# Proteome of human pancreatic ductal adenocarcinoma cells after 3 days of sotorasib, the ZBTB11 degrader JWJ-01-306, or both

Pancreatic ductal adenocarcinoma cells were treated for three days with vehicle, the covalent KRAS G12C inhibitor sotorasib, the molecular glue degrader JWJ-01-306, or both drugs together. JWJ-01-306 is designed to degrade ZBTB11, a zinc finger transcription factor that drives nuclear expression of mitoribosome and electron transport chain components. The study asks whether removing ZBTB11 undercuts the oxidative phosphorylation–dependent state that pancreatic cancer cells adopt under K-Ras inhibition.

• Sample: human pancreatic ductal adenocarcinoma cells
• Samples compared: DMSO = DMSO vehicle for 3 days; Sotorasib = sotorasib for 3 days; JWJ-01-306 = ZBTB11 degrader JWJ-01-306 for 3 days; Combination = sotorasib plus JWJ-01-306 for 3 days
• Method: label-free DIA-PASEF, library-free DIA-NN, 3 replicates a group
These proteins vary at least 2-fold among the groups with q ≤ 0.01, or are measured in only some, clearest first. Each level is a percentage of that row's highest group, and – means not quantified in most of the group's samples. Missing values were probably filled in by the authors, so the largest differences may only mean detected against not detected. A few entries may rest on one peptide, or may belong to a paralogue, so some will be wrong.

SPRY4 (Protein sprouty homolog 4): DMSO = 94, Sotorasib = 17, JWJ-01-306 = 100, Combination = 24; PTGDS (Prostaglandin-H2 D-isomerase): DMSO = 11, Sotorasib = 62, JWJ-01-306 = 10, Combination = 100; TNFRSF6B (Tumor necrosis factor receptor superfamily member 6B): DMSO = 88, Sotorasib = 20, JWJ-01-306 = 100, Combination = 21; ZFP91 (E3 ubiquitin-protein ligase ZFP91): DMSO = 100, Sotorasib = 87, JWJ-01-306 = 14, Combination = 15; TRAFD1 (TRAF-type zinc finger domain-containing protein 1): DMSO = 26, Sotorasib = 100, JWJ-01-306 = 28, Combination = 96; SFN (14-3-3 protein sigma): DMSO = 18, Sotorasib = 32, JWJ-01-306 = 41, Combination = 100; CDCP1 (CUB domain-containing protein 1): DMSO = 93, Sotorasib = 29, JWJ-01-306 = 100, Combination = 37; CDA (Cytidine deaminase): DMSO = 18, Sotorasib = 40, JWJ-01-306 = 24, Combination = 100; WIZ (Protein Wiz): DMSO = 100, Sotorasib = 97, JWJ-01-306 = 29, Combination = 11; PAQR7 (Membrane progestin receptor alpha): DMSO = 20, Sotorasib = 100, JWJ-01-306 = 32, Combination = 86; SCPEP1 (Retinoid-inducible serine carboxypeptidase): DMSO = 64, Sotorasib = 100, JWJ-01-306 = 24, Combination = 37; CALB2 (Calretinin): DMSO = 97, Sotorasib = 19, JWJ-01-306 = 100, Combination = 23; DDTL/DDT (D-dopachrome decarboxylase-like protein): DMSO = 5, Sotorasib = 41, JWJ-01-306 = 89, Combination = 100; MVP (Major vault protein): DMSO = 52, Sotorasib = 100, JWJ-01-306 = 35, Combination = 65; EPHA2 (Ephrin type-A receptor 2): DMSO = 95, Sotorasib = 34, JWJ-01-306 = 100, Combination = 38; NT5E (5'-nucleotidase): DMSO = 90, Sotorasib = 40, JWJ-01-306 = 100, Combination = 35; CTSD (Cathepsin D): DMSO = 37, Sotorasib = 63, JWJ-01-306 = 40, Combination = 100; HMOX1 (Heme oxygenase 1): DMSO = 37, Sotorasib = 74, JWJ-01-306 = 59, Combination = 100; ZMYM2 (Zinc finger MYM-type protein 2): DMSO = 98, Sotorasib = 100, JWJ-01-306 = 38, Combination = 33; IVNS1ABP (Influenza virus NS1A-binding protein): DMSO = 80, Sotorasib = 35, JWJ-01-306 = 100, Combination = 39; RTN3 (Reticulon-3): DMSO = 11, Sotorasib = 61, JWJ-01-306 = 100, Combination = 91; SOD2 (Superoxide dismutase [Mn], mitochondrial): DMSO = 32, Sotorasib = 64, JWJ-01-306 = 41, Combination = 100; FAM107B (Protein FAM107B): DMSO = 32, Sotorasib = 100, JWJ-01-306 = 35, Combination = 83; TSPO (Translocator protein): DMSO = 11, Sotorasib = 78, JWJ-01-306 = 69, Combination = 100; FTL (Ferritin light chain): DMSO = 33, Sotorasib = 100, JWJ-01-306 = 39, Combination = 86; LSM7 (U6 snRNA-associated Sm-like protein LSm7): DMSO = 100, Sotorasib = 28, JWJ-01-306 = 21, Combination = 15; LPP (Lipoma-preferred partner): DMSO = 91, Sotorasib = 100, JWJ-01-306 = 39, Combination = 38; CEBPB (CCAAT/enhancer-binding protein beta): DMSO = 35, Sotorasib = 79, JWJ-01-306 = 50, Combination = 100.
ERRFI1 (ERBB receptor feedback inhibitor 1): DMSO = 100, Sotorasib = 49, JWJ-01-306 = 82, Combination = 38; PLAU (Urokinase-type plasminogen activator): DMSO = 100, Sotorasib = 23, JWJ-01-306 = 88, Combination = 29; SULT1A1 (Sulfotransferase 1A1): DMSO = 24, Sotorasib = 61, JWJ-01-306 = 43, Combination = 100; CEBPD (CCAAT/enhancer-binding protein delta): DMSO = 30, Sotorasib = 93, JWJ-01-306 = 35, Combination = 100; SLC17A5 (Sialin): DMSO = 33, Sotorasib = 60, JWJ-01-306 = 46, Combination = 100; ZBTB21 (Zinc finger and BTB domain-containing protein 21): DMSO = 100, Sotorasib = 97, JWJ-01-306 = 41, Combination = 28; CTH (Cystathionine gamma-lyase): DMSO = 38, Sotorasib = 65, JWJ-01-306 = 68, Combination = 100; APOL2 (Apolipoprotein L2): DMSO = 40, Sotorasib = 100, JWJ-01-306 = 51, Combination = 100; TIMP1 (Metalloproteinase inhibitor 1): DMSO = 100, Sotorasib = 34, JWJ-01-306 = 66, Combination = 35; ALDOC (Fructose-bisphosphate aldolase C): DMSO = 36, Sotorasib = 46, JWJ-01-306 = 62, Combination = 100; ARPIN (Arpin): DMSO = 83, Sotorasib = 100, JWJ-01-306 = 12, Combination = 9; LPXN (Leupaxin): DMSO = 100, Sotorasib = 60, JWJ-01-306 = 43, Combination = 27; THBS3 (Thrombospondin-3): DMSO = 37, Sotorasib = 84, JWJ-01-306 = 52, Combination = 100; STMN3 (Stathmin-3): DMSO = 100, Sotorasib = 41, JWJ-01-306 = 78, Combination = 37; PPT2 (Lysosomal thioesterase PPT2): DMSO = 54, Sotorasib = 100, JWJ-01-306 = 34, Combination = 86; CAT (Catalase): DMSO = 45, Sotorasib = 100, JWJ-01-306 = 43, Combination = 93; TAPBP (Tapasin): DMSO = 41, Sotorasib = 79, JWJ-01-306 = 53, Combination = 100; PIMREG (Protein PIMREG): DMSO = 100, Sotorasib = 49, JWJ-01-306 = 49, Combination = 31; CTSL (Procathepsin L): DMSO = 66, Sotorasib = 40, JWJ-01-306 = 100, Combination = 56; ISG15 (Ubiquitin-like protein ISG15): DMSO = 39, Sotorasib = 53, JWJ-01-306 = 51, Combination = 100; C1S (Complement C1s subcomponent): DMSO = 23, Sotorasib = 65, JWJ-01-306 = 24, Combination = 100; PRPS1L1/PRPS1 (Ribose-phosphate pyrophosphokinase 3): DMSO = 22, Sotorasib = 53, JWJ-01-306 = 88, Combination = 100; ACSL1 (Long-chain-fatty-acid--CoA ligase 1): DMSO = 43, Sotorasib = 47, JWJ-01-306 = 58, Combination = 100; MLPH (Melanophilin): DMSO = 100, Sotorasib = 35, JWJ-01-306 = 93, Combination = 35; BDH2 (Dehydrogenase/reductase SDR family member 6): DMSO = 39, Sotorasib = 82, JWJ-01-306 = 46, Combination = 100; CKAP2L (Cytoskeleton-associated protein 2-like): DMSO = 16, Sotorasib = 53, JWJ-01-306 = 14, Combination = 100; PRXL2A (Peroxiredoxin-like 2A): DMSO = 50, Sotorasib = 43, JWJ-01-306 = 78, Combination = 100; TLE3 (Transducin-like enhancer protein 3): DMSO = 50, Sotorasib = 100, JWJ-01-306 = 42, Combination = 78.
NIBAN1 (Protein Niban 1): DMSO = 55, Sotorasib = 42, JWJ-01-306 = 100, Combination = 82; MBP (Myelin basic protein): DMSO = 96, Sotorasib = 41, JWJ-01-306 = 100, Combination = 47; CREG1 (Protein CREG1): DMSO = 34, Sotorasib = 99, JWJ-01-306 = 44, Combination = 100; GNPDA1 (Glucosamine-6-phosphate deaminase 1): DMSO = 46, Sotorasib = 71, JWJ-01-306 = 85, Combination = 100; IDH1 (Isocitrate dehydrogenase [NADP] cytoplasmic): DMSO = 48, Sotorasib = 64, JWJ-01-306 = 65, Combination = 100; SCARB1 (Scavenger receptor class B member 1): DMSO = 43, Sotorasib = 49, JWJ-01-306 = 67, Combination = 100; FASN (Fatty acid synthase): DMSO = 57, Sotorasib = 49, JWJ-01-306 = 89, Combination = 100; PTGES (Prostaglandin E synthase): DMSO = 80, Sotorasib = 41, JWJ-01-306 = 100, Combination = 52; SPRY2 (Protein sprouty homolog 2): DMSO = 99, Sotorasib = 50, JWJ-01-306 = 100, Combination = 43; LPCAT3 (Lysophospholipid acyltransferase 5): DMSO = 35, Sotorasib = 66, JWJ-01-306 = 64, Combination = 100; ANK1/ANK2 (Ankyrin-1): DMSO = 24, Sotorasib = 63, JWJ-01-306 = 100, Combination = 85; LIMA1 (LIM domain and actin-binding protein 1): DMSO = 50, Sotorasib = 100, JWJ-01-306 = 53, Combination = 82; MPV17L2 (Mpv17-like protein 2): DMSO = 18, Sotorasib = 28, JWJ-01-306 = 100, Combination = 97; LSS (Lanosterol synthase): DMSO = 50, Sotorasib = 64, JWJ-01-306 = 68, Combination = 100; CDKN1B (Cyclin-dependent kinase inhibitor 1B): DMSO = 45, Sotorasib = 100, JWJ-01-306 = 36, Combination = 78; BCAM (Basal cell adhesion molecule): DMSO = 44, Sotorasib = 100, JWJ-01-306 = 45, Combination = 88; IFIT3 (Interferon-induced protein with tetratricopeptide repeats 3): DMSO = 47, Sotorasib = 67, JWJ-01-306 = 64, Combination = 100; KIF2C (Kinesin-like protein KIF2C): DMSO = 100, Sotorasib = 50, JWJ-01-306 = 100, Combination = 55; COX6C (Cytochrome c oxidase subunit 6C): DMSO = 100, Sotorasib = 65, JWJ-01-306 = 44, Combination = 41; PHYH (Phytanoyl-CoA dioxygenase, peroxisomal): DMSO = 46, Sotorasib = 100, JWJ-01-306 = 52, Combination = 88; H1-6 (Histone H1t): DMSO = 28, Sotorasib = 94, JWJ-01-306 = 48, Combination = 100; RAP2B (Ras-related protein Rap-2b): DMSO = 82, Sotorasib = 47, JWJ-01-306 = 100, Combination = 56; RAB27B (Ras-related protein Rab-27B): DMSO = 92, Sotorasib = 36, JWJ-01-306 = 100, Combination = 50; SYVN1 (E3 ubiquitin-protein ligase synoviolin): DMSO = 100, Sotorasib = 93, JWJ-01-306 = 44, Combination = 20; PSMB10 (Proteasome subunit beta type-10): DMSO = 47, Sotorasib = 100, JWJ-01-306 = 47, Combination = 81; H3C1/H3-3A/H3-4/… (Histone H3.1): DMSO = 27, Sotorasib = 100, JWJ-01-306 = 56, Combination = 99; THEMIS2 (Protein THEMIS2): DMSO = 100, Sotorasib = 45, JWJ-01-306 = 93, Combination = 54; MT1A (Metallothionein-1A): DMSO = 65, Sotorasib = 33, JWJ-01-306 = 100, Combination = 30.
UBA7 (Ubiquitin-like modifier-activating enzyme 7): DMSO = 31, Sotorasib = 89, JWJ-01-306 = 52, Combination = 100; DHCR7 (7-dehydrocholesterol reductase): DMSO = 48, Sotorasib = 48, JWJ-01-306 = 97, Combination = 100; ZBTB11 (Zinc finger and BTB domain-containing protein 11): DMSO = 100, Sotorasib = 97, JWJ-01-306 = 29, Combination = 47; CD46 (Membrane cofactor protein): DMSO = 39, Sotorasib = 88, JWJ-01-306 = 67, Combination = 100; CTNNB1 (Catenin beta-1): DMSO = 84, Sotorasib = 38, JWJ-01-306 = 100, Combination = 41; EMC9 (ER membrane protein complex subunit 9): DMSO = 34, Sotorasib = 53, JWJ-01-306 = 59, Combination = 100; SAT2 (Thialysine N-epsilon-acetyltransferase): DMSO = 39, Sotorasib = 76, JWJ-01-306 = 76, Combination = 100; UAP1L1 (UDP-N-acetylhexosamine pyrophosphorylase-like protein 1): DMSO = 49, Sotorasib = 64, JWJ-01-306 = 80, Combination = 100; PHLDA1 (Pleckstrin homology-like domain family A member 1): DMSO = 100, Sotorasib = 62, JWJ-01-306 = 94, Combination = 47; SH3BP5L (SH3 domain-binding protein 5-like): DMSO = 23, Sotorasib = 75, JWJ-01-306 = 84, Combination = 100; IFIT1 (Antiviral innate immune response effector IFIT1): DMSO = 49, Sotorasib = 80, JWJ-01-306 = 65, Combination = 100; PRR12 (Proline-rich protein 12): DMSO = 37, Sotorasib = 32, JWJ-01-306 = 100, Combination = 72; SLCO4A1 (Solute carrier organic anion transporter family member 4A1): DMSO = 100, Sotorasib = 50, JWJ-01-306 = 86, Combination = 45; CLU (Clusterin): DMSO = 36, Sotorasib = 66, JWJ-01-306 = 53, Combination = 100; FKBP7 (Peptidyl-prolyl cis-trans isomerase FKBP7): DMSO = 22, Sotorasib = 53, JWJ-01-306 = 47, Combination = 100; NEU1 (Sialidase-1): DMSO = 41, Sotorasib = 59, JWJ-01-306 = 62, Combination = 100; H3-7 (Histone H3-7): DMSO = 47, Sotorasib = 92, JWJ-01-306 = 82, Combination = 100; SLC20A1 (Sodium-dependent phosphate transporter 1): DMSO = 78, Sotorasib = 27, JWJ-01-306 = 100, Combination = 59; ZNF217 (Zinc finger protein 217): DMSO = 100, Sotorasib = 70, JWJ-01-306 = 67, Combination = 48; HSD3B7 (3 beta-hydroxysteroid dehydrogenase type 7): DMSO = 46, Sotorasib = 69, JWJ-01-306 = 65, Combination = 100; IRF2BP2/IRF2BP1/IRF2BPL (Interferon regulatory factor 2-binding protein 2): DMSO = 100, Sotorasib = 56, JWJ-01-306 = 71, Combination = 41; C9orf40 (Uncharacterized protein C9orf40): DMSO = 100, Sotorasib = 54, JWJ-01-306 = 64, Combination = 35; SRGN (Serglycin): DMSO = 100, Sotorasib = 47, JWJ-01-306 = 75, Combination = 40; MKNK2 (MAP kinase-interacting serine/threonine-protein kinase 2): DMSO = 42, Sotorasib = 100, JWJ-01-306 = 38, Combination = 90; P2RX4 (P2X purinoceptor 4): DMSO = 43, Sotorasib = 88, JWJ-01-306 = 59, Combination = 100; CRIM1 (Cysteine-rich motor neuron 1 protein): DMSO = 50, Sotorasib = 100, JWJ-01-306 = 49, Combination = 87; SCD (Stearoyl-CoA desaturase): DMSO = 45, Sotorasib = 48, JWJ-01-306 = 54, Combination = 100; KRT19 (Keratin, type I cytoskeletal 19): DMSO = 94, Sotorasib = 48, JWJ-01-306 = 100, Combination = 58.
GPRC5B (G-protein coupled receptor family C group 5 member B): DMSO = 49, Sotorasib = 75, JWJ-01-306 = 45, Combination = 100; ISG20 (Interferon-stimulated gene 20 kDa protein): DMSO = 37, Sotorasib = 67, JWJ-01-306 = 43, Combination = 100; PLEKHF1 (Pleckstrin homology domain-containing family F member 1): DMSO = 59, Sotorasib = 47, JWJ-01-306 = 100, Combination = 58; MTHFR (Methylenetetrahydrofolate reductase (NADPH)): DMSO = 48, Sotorasib = 72, JWJ-01-306 = 71, Combination = 100; WBP2 (WW domain-binding protein 2): DMSO = 54, Sotorasib = 40, JWJ-01-306 = 100, Combination = 59; MANBA (Beta-mannosidase): DMSO = 42, Sotorasib = 79, JWJ-01-306 = 65, Combination = 100; IFITM3 (Interferon-induced transmembrane protein 3): DMSO = 97, Sotorasib = 100, JWJ-01-306 = 61, Combination = 42; MTFMT (Methionyl-tRNA formyltransferase, mitochondrial): DMSO = 75, Sotorasib = 100, JWJ-01-306 = 46, Combination = 60; F2R (Proteinase-activated receptor 1): DMSO = 100, Sotorasib = 48, JWJ-01-306 = 62, Combination = 46; ABCA7 (Phospholipid-transporting ATPase ABCA7): DMSO = 39, Sotorasib = 100, JWJ-01-306 = 58, Combination = 90; CNPY4 (Protein canopy homolog 4): DMSO = 50, Sotorasib = 83, JWJ-01-306 = 69, Combination = 100; AURKB (Aurora kinase B): DMSO = 100, Sotorasib = 58, JWJ-01-306 = 78, Combination = 49; SSBP3 (Single-stranded DNA-binding protein 3): DMSO = 72, Sotorasib = 100, JWJ-01-306 = 43, Combination = 53; DDX60 (Probable ATP-dependent RNA helicase DDX60): DMSO = 46, Sotorasib = 81, JWJ-01-306 = 65, Combination = 100; MCL1 (Induced myeloid leukemia cell differentiation protein Mcl-1): DMSO = 66, Sotorasib = 100, JWJ-01-306 = 44, Combination = 70; PPM1H (Protein phosphatase 1H): DMSO = 31, Sotorasib = 78, JWJ-01-306 = 69, Combination = 100; CARD16 (Caspase recruitment domain-containing protein 16): DMSO = 86, Sotorasib = 52, JWJ-01-306 = 100, Combination = 49; DNAJB4 (DnaJ homolog subfamily B member 4): DMSO = 49, Sotorasib = 84, JWJ-01-306 = 79, Combination = 100; METTL15 (12S rRNA N(4)-cytidine methyltransferase METTL15): DMSO = 100, Sotorasib = 81, JWJ-01-306 = 46, Combination = 47; ATF7 (Cyclic AMP-dependent transcription factor ATF-7): DMSO = 63, Sotorasib = 100, JWJ-01-306 = 44, Combination = 58; SLC16A2 (Monocarboxylate transporter 8): DMSO = 100, Sotorasib = 49, JWJ-01-306 = 34, Combination = 93; IFIT2 (Interferon-induced protein with tetratricopeptide repeats 2): DMSO = 46, Sotorasib = 57, JWJ-01-306 = 61, Combination = 100; TTC39A (Tetratricopeptide repeat protein 39A): DMSO = 35, Sotorasib = 57, JWJ-01-306 = 67, Combination = 100; NHSL1 (NHS-like protein 1): DMSO = 96, Sotorasib = 40, JWJ-01-306 = 100, Combination = 82; PPP1R13L (RelA-associated inhibitor): DMSO = 37, Sotorasib = 44, JWJ-01-306 = 95, Combination = 100; TSPAN1 (Tetraspanin-1): DMSO = 94, Sotorasib = 49, JWJ-01-306 = 100, Combination = 54; CCNB1 (G2/mitotic-specific cyclin-B1): DMSO = 100, Sotorasib = 49, JWJ-01-306 = 72, Combination = 49; ABCC2 (ATP-binding cassette sub-family C member 2): DMSO = 47, Sotorasib = 83, JWJ-01-306 = 50, Combination = 100.
GNG4 (Guanine nucleotide-binding protein G(I)/G(S)/G(O) subunit gamma-4): DMSO = 100, Sotorasib = 67, JWJ-01-306 = 82, Combination = 36; VSIR (V-type immunoglobulin domain-containing suppressor of T-cell activation): DMSO = 73, Sotorasib = 49, JWJ-01-306 = 100, Combination = 54; CHCHD10 (Coiled-coil-helix-coiled-coil-helix domain-containing protein 10, mitochondrial): DMSO = 37, Sotorasib = 80, JWJ-01-306 = 80, Combination = 100; IFI30 (Gamma-interferon-inducible lysosomal thiol reductase): DMSO = 46, Sotorasib = 100, JWJ-01-306 = 44, Combination = 89; MUC1 (Mucin-1): DMSO = 48, Sotorasib = 95, JWJ-01-306 = 41, Combination = 100; SPRED2 (Sprouty-related, EVH1 domain-containing protein 2): DMSO = 100, Sotorasib = 44, JWJ-01-306 = 95, Combination = 46; HELLS (Lymphoid-specific helicase): DMSO = 100, Sotorasib = 45, JWJ-01-306 = 93, Combination = 51; BIRC5 (Baculoviral IAP repeat-containing protein 5): DMSO = 100, Sotorasib = 47, JWJ-01-306 = 77, Combination = 66; MIER3 (Mesoderm induction early response protein 3): DMSO = 91, Sotorasib = 77, JWJ-01-306 = 40, Combination = 100; ATP5F1E/ATP5F1EP2 (ATP synthase F(1) complex subunit epsilon, mitochondrial): DMSO = 48, Sotorasib = 100, JWJ-01-306 = 72, Combination = 83; PHLDA2 (Pleckstrin homology-like domain family A member 2): DMSO = 78, Sotorasib = 44, JWJ-01-306 = 100, Combination = 45; AURKA (Aurora kinase A): DMSO = 100, Sotorasib = 62, JWJ-01-306 = 70, Combination = 50; FOXP1 (Forkhead box protein P1): DMSO = 47, Sotorasib = 99, JWJ-01-306 = 100, Combination = 100; EHMT2 (Histone-lysine N-methyltransferase EHMT2): DMSO = 100, Sotorasib = 86, JWJ-01-306 = 75, Combination = 46; MROH1 (Maestro heat-like repeat-containing protein family member 1): DMSO = 62, Sotorasib = 49, JWJ-01-306 = 83, Combination = 100; SAP30L (Histone deacetylase complex subunit SAP30L): DMSO = 100, Sotorasib = 57, JWJ-01-306 = 46, Combination = 59; HEXD (Hexosaminidase D): DMSO = 61, Sotorasib = 100, JWJ-01-306 = 46, Combination = 91; KATNA1 (Katanin p60 ATPase-containing subunit A1): DMSO = 49, Sotorasib = 76, JWJ-01-306 = 95, Combination = 100; ADAMTSL4 (ADAMTS-like protein 4): DMSO = 62, Sotorasib = 70, JWJ-01-306 = 47, Combination = 100.

SPRY4, CDCP1, EPHA2, PLAU and NT5E are lower wherever sotorasib was given, alone or combined, which fits a loss of ERK pathway output. WIZ and ZFP91 drop in both groups that received JWJ-01-306; both are known neosubstrates of cereblon-recruiting molecular glues, so their loss is likely an off-target effect of the degrader rather than a consequence of ZBTB11 loss.'